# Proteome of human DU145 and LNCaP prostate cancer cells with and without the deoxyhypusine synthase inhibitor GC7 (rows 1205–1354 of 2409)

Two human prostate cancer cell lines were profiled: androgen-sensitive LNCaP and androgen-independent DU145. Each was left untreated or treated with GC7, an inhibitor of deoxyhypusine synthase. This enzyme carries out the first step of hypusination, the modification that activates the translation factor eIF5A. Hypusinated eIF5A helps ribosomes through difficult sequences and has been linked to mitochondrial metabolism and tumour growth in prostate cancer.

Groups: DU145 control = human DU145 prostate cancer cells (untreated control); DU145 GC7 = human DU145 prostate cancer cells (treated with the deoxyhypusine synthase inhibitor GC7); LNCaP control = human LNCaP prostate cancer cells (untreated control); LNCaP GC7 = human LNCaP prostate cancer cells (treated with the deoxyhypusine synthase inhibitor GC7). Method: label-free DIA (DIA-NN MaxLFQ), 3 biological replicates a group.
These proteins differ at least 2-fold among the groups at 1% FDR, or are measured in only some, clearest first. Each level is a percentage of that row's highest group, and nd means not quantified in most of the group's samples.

- AKAP9 A-kinase anchor protein 9 — DU145 control = 34, DU145 GC7 = 26, LNCaP control = 94, LNCaP GC7 = 100
- CRYZ Quinone oxidoreductase — DU145 control = 100, DU145 GC7 = 96, LNCaP control = 46, LNCaP GC7 = 45
- SMG8 Nonsense-mediated mRNA decay factor SMG8 — DU145 control = 89, DU145 GC7 = 100, LNCaP control = 39, LNCaP GC7 = 40
- ATP2B1 Plasma membrane calcium-transporting ATPase 1 — DU145 control = 42, DU145 GC7 = 51, LNCaP control = 90, LNCaP GC7 = 100
- TUBA4A Tubulin alpha-4A chain — DU145 control = 43, DU145 GC7 = 43, LNCaP control = 89, LNCaP GC7 = 100
- AURKA Aurora kinase A — DU145 control = 100, DU145 GC7 = 43, LNCaP control = 24, LNCaP GC7 = 27
- EIF5A Eukaryotic translation initiation factor 5A-1 — DU145 control = 93, DU145 GC7 = 100, LNCaP control = 42, LNCaP GC7 = 42
- COX5B Cytochrome c oxidase subunit 5B, mitochondrial — DU145 control = 49, DU145 GC7 = 34, LNCaP control = 100, LNCaP GC7 = 75
- ARFGEF2 Brefeldin A-inhibited guanine nucleotide-exchange protein 2 — DU145 control = 87, DU145 GC7 = 100, LNCaP control = 44, LNCaP GC7 = 41
- STX17 Syntaxin-17 — DU145 control = 19, DU145 GC7 = 26, LNCaP control = 95, LNCaP GC7 = 100
- RSF1 Remodeling and spacing factor 1 — DU145 control = 76, DU145 GC7 = 100, LNCaP control = 26, LNCaP GC7 = 21
- ASB9 Ankyrin repeat and SOCS box protein 9 — DU145 control = 39, DU145 GC7 = 41, LNCaP control = 100, LNCaP GC7 = 98
- NDUFA2 NADH dehydrogenase [ubiquinone] 1 alpha subcomplex subunit 2 — DU145 control = 61, DU145 GC7 = 29, LNCaP control = 100, LNCaP GC7 = 64
- UBE2E2 Ubiquitin-conjugating enzyme E2 E2 — DU145 control = 23, DU145 GC7 = 26, LNCaP control = 100, LNCaP GC7 = 76
- ZFR Zinc finger RNA-binding protein — DU145 control = 69, DU145 GC7 = 100, LNCaP control = 41, LNCaP GC7 = 40
- AFG3L2 Mitochondrial inner membrane m-AAA protease component AFG3L2 — DU145 control = 47, DU145 GC7 = 45, LNCaP control = 100, LNCaP GC7 = 98
- STK38 Serine/threonine-protein kinase 38 — DU145 control = 100, DU145 GC7 = 87, LNCaP control = 29, LNCaP GC7 = 28
- HSPA13 Heat shock 70 kDa protein 13 — DU145 control = 83, DU145 GC7 = 100, LNCaP control = 40, LNCaP GC7 = 45
- ABL2 Tyrosine-protein kinase ABL2 — DU145 control = 100, DU145 GC7 = 88, LNCaP control = 27, LNCaP GC7 = 34
- SLC7A6 Y+L amino acid transporter 2 — DU145 control = 100, DU145 GC7 = 71, LNCaP control = 32, LNCaP GC7 = 28
- CYCS Cytochrome c — DU145 control = 39, DU145 GC7 = 44, LNCaP control = 100, LNCaP GC7 = 98
- DYNLL2 Dynein light chain 2, cytoplasmic — DU145 control = 28, DU145 GC7 = 33, LNCaP control = 92, LNCaP GC7 = 100
- SARG Specifically androgen-regulated gene protein — DU145 control = 22, DU145 GC7 = 35, LNCaP control = 89, LNCaP GC7 = 100
- GPAM Glycerol-3-phosphate acyltransferase 1, mitochondrial — DU145 control = 37, DU145 GC7 = 35, LNCaP control = 100, LNCaP GC7 = 83
- CLCN3 H(+)/Cl(-) exchange transporter 3 — DU145 control = 24, DU145 GC7 = nd, LNCaP control = 98, LNCaP GC7 = 100
- PPA2 Inorganic pyrophosphatase 2, mitochondrial — DU145 control = 47, DU145 GC7 = 44, LNCaP control = 100, LNCaP GC7 = 90
- FADD FAS-associated death domain protein — DU145 control = 100, DU145 GC7 = 81, LNCaP control = 29, LNCaP GC7 = 28
- ATP9A Probable phospholipid-transporting ATPase IIA — DU145 control = 40, DU145 GC7 = 22, LNCaP control = 93, LNCaP GC7 = 100
- SNX17 Sorting nexin-17 — DU145 control = 100, DU145 GC7 = 51, LNCaP control = 46, LNCaP GC7 = 40
- EPB41 Protein 4.1 — DU145 control = 37, DU145 GC7 = 34, LNCaP control = 100, LNCaP GC7 = 94
- PPP2R2A Serine/threonine-protein phosphatase 2A 55 kDa regulatory subunit B alpha isoform — DU145 control = 43, DU145 GC7 = 50, LNCaP control = 91, LNCaP GC7 = 100
- FAH Fumarylacetoacetase — DU145 control = 40, DU145 GC7 = 51, LNCaP control = 100, LNCaP GC7 = 98
- PODXL2 Podocalyxin-like protein 2 — DU145 control = 32, DU145 GC7 = 31, LNCaP control = 100, LNCaP GC7 = 86
- SCLY Selenocysteine lyase — DU145 control = 39, DU145 GC7 = 41, LNCaP control = 97, LNCaP GC7 = 100
- SMYD5 Protein-lysine N-trimethyltransferase SMYD5 — DU145 control = 86, DU145 GC7 = 100, LNCaP control = 36, LNCaP GC7 = 37
- LRPPRC Leucine-rich PPR motif-containing protein, mitochondrial — DU145 control = 100, DU145 GC7 = 47, LNCaP control = 88, LNCaP GC7 = 37
- TUBB6 Tubulin beta-6 chain — DU145 control = 98, DU145 GC7 = 100, LNCaP control = 32, LNCaP GC7 = 26
- ARL2BP ADP-ribosylation factor-like protein 2-binding protein — DU145 control = 90, DU145 GC7 = 100, LNCaP control = 41, LNCaP GC7 = 43
- THEM6 Protein THEM6 — DU145 control = 45, DU145 GC7 = 44, LNCaP control = 97, LNCaP GC7 = 100
- TBL1X/TBL1XR1 F-box-like/WD repeat-containing protein TBL1X — DU145 control = 91, DU145 GC7 = 100, LNCaP control = 37, LNCaP GC7 = 42
- FLYWCH2 FLYWCH family member 2 — DU145 control = 31, DU145 GC7 = 41, LNCaP control = 100, LNCaP GC7 = 99
- HOMER3 Homer protein homolog 3 — DU145 control = 79, DU145 GC7 = 100, LNCaP control = 33, LNCaP GC7 = 33
- CCNT2 Cyclin-T2 — DU145 control = 28, DU145 GC7 = 35, LNCaP control = 100, LNCaP GC7 = 88
- PFN1 Profilin-1 — DU145 control = 99, DU145 GC7 = 100, LNCaP control = 45, LNCaP GC7 = 45
- ACADM Medium-chain specific acyl-CoA dehydrogenase, mitochondrial — DU145 control = 56, DU145 GC7 = 44, LNCaP control = 100, LNCaP GC7 = 86
- EPS15L1 Epidermal growth factor receptor substrate 15-like 1 — DU145 control = 46, DU145 GC7 = 50, LNCaP control = 99, LNCaP GC7 = 100
- HACL1 2-hydroxyacyl-CoA lyase 1 — DU145 control = 30, DU145 GC7 = 37, LNCaP control = 98, LNCaP GC7 = 100
- CCM2 Cerebral cavernous malformations 2 protein — DU145 control = 35, DU145 GC7 = 29, LNCaP control = 82, LNCaP GC7 = 100
- RAB18 Ras-related protein Rab-18 — DU145 control = 52, DU145 GC7 = 43, LNCaP control = 100, LNCaP GC7 = 99
- INTS10 Integrator complex subunit 10 — DU145 control = 37, DU145 GC7 = 35, LNCaP control = 95, LNCaP GC7 = 100
- TBC1D24 TBC1 domain family member 24 — DU145 control = 40, DU145 GC7 = 41, LNCaP control = 97, LNCaP GC7 = 100
- MRPL19 Large ribosomal subunit protein bL19m — DU145 control = 51, DU145 GC7 = nd, LNCaP control = 100, LNCaP GC7 = 24
- MRM1 rRNA methyltransferase 1, mitochondrial — DU145 control = 100, DU145 GC7 = 22, LNCaP control = 28, LNCaP GC7 = nd
- TSC1 Hamartin — DU145 control = 61, DU145 GC7 = 100, LNCaP control = 23, LNCaP GC7 = 36
- AP5Z1 AP-5 complex subunit zeta-1 — DU145 control = 80, DU145 GC7 = 100, LNCaP control = 35, LNCaP GC7 = 29
- NMRAL1 NmrA-like family domain-containing protein 1 — DU145 control = 40, DU145 GC7 = 42, LNCaP control = 95, LNCaP GC7 = 100
- HSD17B4 Peroxisomal multifunctional enzyme type 2 — DU145 control = 48, DU145 GC7 = 50, LNCaP control = 96, LNCaP GC7 = 100
- DHCR7 7-dehydrocholesterol reductase — DU145 control = 98, DU145 GC7 = 100, LNCaP control = 46, LNCaP GC7 = 48
- WDR7 WD repeat-containing protein 7 — DU145 control = 38, DU145 GC7 = 34, LNCaP control = 94, LNCaP GC7 = 100
- MKI67 Proliferation marker protein Ki-67 — DU145 control = 100, DU145 GC7 = 94, LNCaP control = 37, LNCaP GC7 = 34
- RER1 Protein RER1 — DU145 control = 46, DU145 GC7 = 48, LNCaP control = 99, LNCaP GC7 = 100
- NDUFS2 NADH dehydrogenase [ubiquinone] iron-sulfur protein 2, mitochondrial — DU145 control = 72, DU145 GC7 = 33, LNCaP control = 100, LNCaP GC7 = 77
- ACSL3 Fatty acid CoA ligase Acsl3 — DU145 control = 42, DU145 GC7 = 44, LNCaP control = 100, LNCaP GC7 = 92
- GPS1 COP9 signalosome complex subunit 1 — DU145 control = 52, DU145 GC7 = 49, LNCaP control = 100, LNCaP GC7 = 99
- RBCK1 RanBP-type and C3HC4-type zinc finger-containing protein 1 — DU145 control = 68, DU145 GC7 = 100, LNCaP control = 32, LNCaP GC7 = 35
- RBM26 RNA-binding protein 26 — DU145 control = 89, DU145 GC7 = 100, LNCaP control = 38, LNCaP GC7 = 43
- NOA1 Nitric oxide-associated protein 1 — DU145 control = 56, DU145 GC7 = 28, LNCaP control = 100, LNCaP GC7 = 45
- ABCE1 ATP-binding cassette sub-family E member 1 — DU145 control = 92, DU145 GC7 = 100, LNCaP control = 49, LNCaP GC7 = 48
- ALDH9A1 4-trimethylaminobutyraldehyde dehydrogenase — DU145 control = 49, DU145 GC7 = 53, LNCaP control = 100, LNCaP GC7 = 99
- HIRA Protein HIRA — DU145 control = 30, DU145 GC7 = 29, LNCaP control = 100, LNCaP GC7 = 86
- CCDC85C Coiled-coil domain-containing protein 85C — DU145 control = 44, DU145 GC7 = 31, LNCaP control = 100, LNCaP GC7 = 88
- MRPS15 Small ribosomal subunit protein uS15m — DU145 control = 80, DU145 GC7 = 29, LNCaP control = 100, LNCaP GC7 = 56
- RACGAP1 Rac GTPase-activating protein 1 — DU145 control = 100, DU145 GC7 = 54, LNCaP control = 32, LNCaP GC7 = 26
- AK3 GTP:AMP phosphotransferase AK3, mitochondrial — DU145 control = 43, DU145 GC7 = 42, LNCaP control = 95, LNCaP GC7 = 100
- SLFN5 Schlafen family member 5 — DU145 control = 38, DU145 GC7 = 100, LNCaP control = 43, LNCaP GC7 = 50
- MDH1 Malate dehydrogenase, cytoplasmic — DU145 control = 91, DU145 GC7 = 100, LNCaP control = 46, LNCaP GC7 = 47
- UNC119 Protein unc-119 homolog A — DU145 control = 97, DU145 GC7 = 100, LNCaP control = 31, LNCaP GC7 = 35
- TRAP1 Heat shock protein 75 kDa, mitochondrial — DU145 control = 53, DU145 GC7 = 46, LNCaP control = 100, LNCaP GC7 = 87
- FAM234B Protein FAM234B — DU145 control = 24, DU145 GC7 = nd, LNCaP control = 87, LNCaP GC7 = 100
- MTERF4 Transcription termination factor 4, mitochondrial — DU145 control = 26, DU145 GC7 = nd, LNCaP control = 100, LNCaP GC7 = 71
- FIS1 Mitochondrial fission 1 protein — DU145 control = 50, DU145 GC7 = 42, LNCaP control = 98, LNCaP GC7 = 100
- CEP55 Centrosomal protein of 55 kDa — DU145 control = 100, DU145 GC7 = 49, LNCaP control = 43, LNCaP GC7 = 31
- LYN Tyrosine-protein kinase Lyn — DU145 control = 100, DU145 GC7 = 78, LNCaP control = 42, LNCaP GC7 = 34
- TRMT1L tRNA (guanine(27)-N(2))-dimethyltransferase — DU145 control = 92, DU145 GC7 = 100, LNCaP control = 44, LNCaP GC7 = 44
- MARVELD2 MARVEL domain-containing protein 2 — DU145 control = 23, DU145 GC7 = nd, LNCaP control = 90, LNCaP GC7 = 100
- NECAP1 Adaptin ear-binding coat-associated protein 1 — DU145 control = 39, DU145 GC7 = 34, LNCaP control = 95, LNCaP GC7 = 100
- HERC4 Probable E3 ubiquitin-protein ligase HERC4 — DU145 control = 88, DU145 GC7 = 100, LNCaP control = 42, LNCaP GC7 = 40
- RBM19 Probable RNA-binding protein 19 — DU145 control = 95, DU145 GC7 = 100, LNCaP control = 41, LNCaP GC7 = 33
- JUND Transcription factor JunD — DU145 control = 100, DU145 GC7 = 97, LNCaP control = 26, LNCaP GC7 = 48
- CAMK1 Calcium/calmodulin-dependent protein kinase type 1 — DU145 control = 41, DU145 GC7 = 35, LNCaP control = 100, LNCaP GC7 = 97
- TIMM23 Mitochondrial import inner membrane translocase subunit Tim23 — DU145 control = 48, DU145 GC7 = 39, LNCaP control = 90, LNCaP GC7 = 100
- MRPL30 Large ribosomal subunit protein uL30m — DU145 control = 41, DU145 GC7 = nd, LNCaP control = 100, LNCaP GC7 = 21
- RASSF7 Ras association domain-containing protein 7 — DU145 control = 99, DU145 GC7 = 100, LNCaP control = 39, LNCaP GC7 = 17
- CARNMT1 Carnosine N-methyltransferase — DU145 control = 87, DU145 GC7 = 100, LNCaP control = 38, LNCaP GC7 = 42
- SEL1L3 Protein sel-1 homolog 3 — DU145 control = 32, DU145 GC7 = 38, LNCaP control = 89, LNCaP GC7 = 100
- LLGL1 Lethal(2) giant larvae protein homolog 1 — DU145 control = 100, DU145 GC7 = 91, LNCaP control = 42, LNCaP GC7 = 45
- NUP37 Nucleoporin Nup37 — DU145 control = 100, DU145 GC7 = 88, LNCaP control = 46, LNCaP GC7 = 50
- MAPK7 Mitogen-activated protein kinase 7 — DU145 control = 67, DU145 GC7 = 100, LNCaP control = nd, LNCaP GC7 = 16
- TRNT1 CCA tRNA nucleotidyltransferase 1, mitochondrial — DU145 control = 48, DU145 GC7 = 46, LNCaP control = 97, LNCaP GC7 = 100
- KANK2 KN motif and ankyrin repeat domain-containing protein 2 — DU145 control = 100, DU145 GC7 = 96, LNCaP control = 47, LNCaP GC7 = 40
- RANBP9 Ran-binding protein 9 — DU145 control = 100, DU145 GC7 = 98, LNCaP control = 45, LNCaP GC7 = 43
- LZTR1 Leucine-zipper-like transcriptional regulator 1 — DU145 control = 100, DU145 GC7 = 79, LNCaP control = 37, LNCaP GC7 = 24
- ACTB/ACTG1 Actin, cytoplasmic 1 — DU145 control = 95, DU145 GC7 = 100, LNCaP control = 41, LNCaP GC7 = 40
- HSP90AA1 Heat shock protein HSP 90-alpha — DU145 control = 99, DU145 GC7 = 100, LNCaP control = 50, LNCaP GC7 = 50
- USP34 Ubiquitin carboxyl-terminal hydrolase 34 — DU145 control = 97, DU145 GC7 = 100, LNCaP control = 35, LNCaP GC7 = 43
- ACTC1 Actin, alpha cardiac muscle 1 — DU145 control = 100, DU145 GC7 = 72, LNCaP control = 29, LNCaP GC7 = 23
- NFU1 NFU1 iron-sulfur cluster scaffold homolog, mitochondrial — DU145 control = 100, DU145 GC7 = 23, LNCaP control = 32, LNCaP GC7 = 26
- MRPL40 Large ribosomal subunit protein mL40 — DU145 control = 48, DU145 GC7 = nd, LNCaP control = 100, LNCaP GC7 = 29
- MMS19 MMS19 nucleotide excision repair protein homolog — DU145 control = 89, DU145 GC7 = 100, LNCaP control = 47, LNCaP GC7 = 48
- ZNF146 Zinc finger protein OZF — DU145 control = 74, DU145 GC7 = 100, LNCaP control = 22, LNCaP GC7 = 15
- GCC2 GRIP and coiled-coil domain-containing protein 2 — DU145 control = 38, DU145 GC7 = 48, LNCaP control = 100, LNCaP GC7 = 99
- SHPK Sedoheptulokinase — DU145 control = 47, DU145 GC7 = 41, LNCaP control = 100, LNCaP GC7 = 100
- MRPL45 Large ribosomal subunit protein mL45 — DU145 control = 47, DU145 GC7 = nd, LNCaP control = 100, LNCaP GC7 = 29
- CHCHD2 Coiled-coil-helix-coiled-coil-helix domain-containing protein 2 — DU145 control = 27, DU145 GC7 = 71, LNCaP control = 50, LNCaP GC7 = 100
- TMOD3 Tropomodulin-3 — DU145 control = 100, DU145 GC7 = 96, LNCaP control = 44, LNCaP GC7 = 46
- MRI1 Methylthioribose-1-phosphate isomerase — DU145 control = 100, DU145 GC7 = 95, LNCaP control = 44, LNCaP GC7 = 47
- GPD1L Glycerol-3-phosphate dehydrogenase 1-like protein — DU145 control = 44, DU145 GC7 = 44, LNCaP control = 90, LNCaP GC7 = 100
- TP53BP2 Apoptosis-stimulating of p53 protein 2 — DU145 control = 100, DU145 GC7 = 79, LNCaP control = 41, LNCaP GC7 = 37
- FASTKD2 FAST kinase domain-containing protein 2, mitochondrial — DU145 control = 98, DU145 GC7 = 25, LNCaP control = 100, LNCaP GC7 = 50
- HIGD2A HIG1 domain family member 2A, mitochondrial — DU145 control = 40, DU145 GC7 = 23, LNCaP control = 100, LNCaP GC7 = 70
- ATP5PD ATP synthase peripheral stalk subunit d, mitochondrial — DU145 control = 56, DU145 GC7 = 41, LNCaP control = 100, LNCaP GC7 = 91
- NUMBL Numb-like protein — DU145 control = 83, DU145 GC7 = 100, LNCaP control = 32, LNCaP GC7 = 32
- PRPF3 U4/U6 small nuclear ribonucleoprotein Prp3 — DU145 control = 100, DU145 GC7 = 86, LNCaP control = 47, LNCaP GC7 = 44
- EIF4A2 Eukaryotic initiation factor 4A-II — DU145 control = 93, DU145 GC7 = 100, LNCaP control = 47, LNCaP GC7 = 49
- POTEF/ACTB/ACTG1/… POTE ankyrin domain family member F — DU145 control = 100, DU145 GC7 = 35, LNCaP control = 16, LNCaP GC7 = 19
- KDM4B Lysine-specific demethylase 4B — DU145 control = 40, DU145 GC7 = 42, LNCaP control = 100, LNCaP GC7 = 94
- ALDH18A1 Delta-1-pyrroline-5-carboxylate synthase — DU145 control = 52, DU145 GC7 = 46, LNCaP control = 100, LNCaP GC7 = 100
- PGM3 Phosphoacetylglucosamine mutase — DU145 control = 45, DU145 GC7 = 50, LNCaP control = 99, LNCaP GC7 = 100
- UTRN Utrophin — DU145 control = 40, DU145 GC7 = 42, LNCaP control = 94, LNCaP GC7 = 100
- UFSP2 Ufm1-specific protease 2 — DU145 control = 46, DU145 GC7 = 48, LNCaP control = 96, LNCaP GC7 = 100
- SLC30A9 Proton-coupled zinc antiporter SLC30A9, mitochondrial — DU145 control = 49, DU145 GC7 = 35, LNCaP control = 100, LNCaP GC7 = 90
- TRIM24 Transcription intermediary factor 1-alpha — DU145 control = 48, DU145 GC7 = 36, LNCaP control = 100, LNCaP GC7 = 87
- IDI1 Isopentenyl-diphosphate Delta-isomerase 1 — DU145 control = 100, DU145 GC7 = 74, LNCaP control = 43, LNCaP GC7 = 41
- UQCC2 Ubiquinol-cytochrome c reductase complex assembly factor 2 — DU145 control = 100, DU145 GC7 = 73, LNCaP control = 39, LNCaP GC7 = 33
- CARS1 Cysteine--tRNA ligase, cytoplasmic — DU145 control = 44, DU145 GC7 = 67, LNCaP control = 100, LNCaP GC7 = 99
- GNL3 Guanine nucleotide-binding protein-like 3 — DU145 control = 46, DU145 GC7 = 55, LNCaP control = 96, LNCaP GC7 = 100
- COX6C Cytochrome c oxidase subunit 6C — DU145 control = 56, DU145 GC7 = 43, LNCaP control = 100, LNCaP GC7 = 90
- DHTKD1 2-oxoadipate dehydrogenase complex component E1 — DU145 control = 100, DU145 GC7 = 61, LNCaP control = 35, LNCaP GC7 = 28
- DDX28 Probable ATP-dependent RNA helicase DDX28 — DU145 control = 59, DU145 GC7 = 34, LNCaP control = 100, LNCaP GC7 = 42
- MDH2 Malate dehydrogenase, mitochondrial — DU145 control = 49, DU145 GC7 = 48, LNCaP control = 100, LNCaP GC7 = 100
- PPP2R1B Serine/threonine-protein phosphatase 2A 65 kDa regulatory subunit A beta isoform — DU145 control = 100, DU145 GC7 = 93, LNCaP control = 43, LNCaP GC7 = 42
- ARMCX3 Armadillo repeat-containing X-linked protein 3 — DU145 control = 48, DU145 GC7 = 47, LNCaP control = 100, LNCaP GC7 = 98
- TMA16 Translation machinery-associated protein 16 — DU145 control = 42, DU145 GC7 = 38, LNCaP control = 91, LNCaP GC7 = 100
- MOGS Mannosyl-oligosaccharide glucosidase — DU145 control = 88, DU145 GC7 = 100, LNCaP control = 45, LNCaP GC7 = 46
- SH3GLB1 Endophilin-B1 — DU145 control = 89, DU145 GC7 = 100, LNCaP control = 42, LNCaP GC7 = 45
- GALNT2 Polypeptide N-acetylgalactosaminyltransferase 2 — DU145 control = 100, DU145 GC7 = 97, LNCaP control = 45, LNCaP GC7 = 49
- SLC35B2 Adenosine 3'-phospho 5'-phosphosulfate transporter 1 — DU145 control = 94, DU145 GC7 = 100, LNCaP control = 42, LNCaP GC7 = 42
- MMAA Methylmalonic aciduria type A protein, mitochondrial — DU145 control = 29, DU145 GC7 = nd, LNCaP control = 100, LNCaP GC7 = 82
- PGM2 Phosphopentomutase — DU145 control = 48, DU145 GC7 = 58, LNCaP control = 99, LNCaP GC7 = 100
- PRMT3 Protein arginine N-methyltransferase 3 — DU145 control = 88, DU145 GC7 = 100, LNCaP control = 48, LNCaP GC7 = 45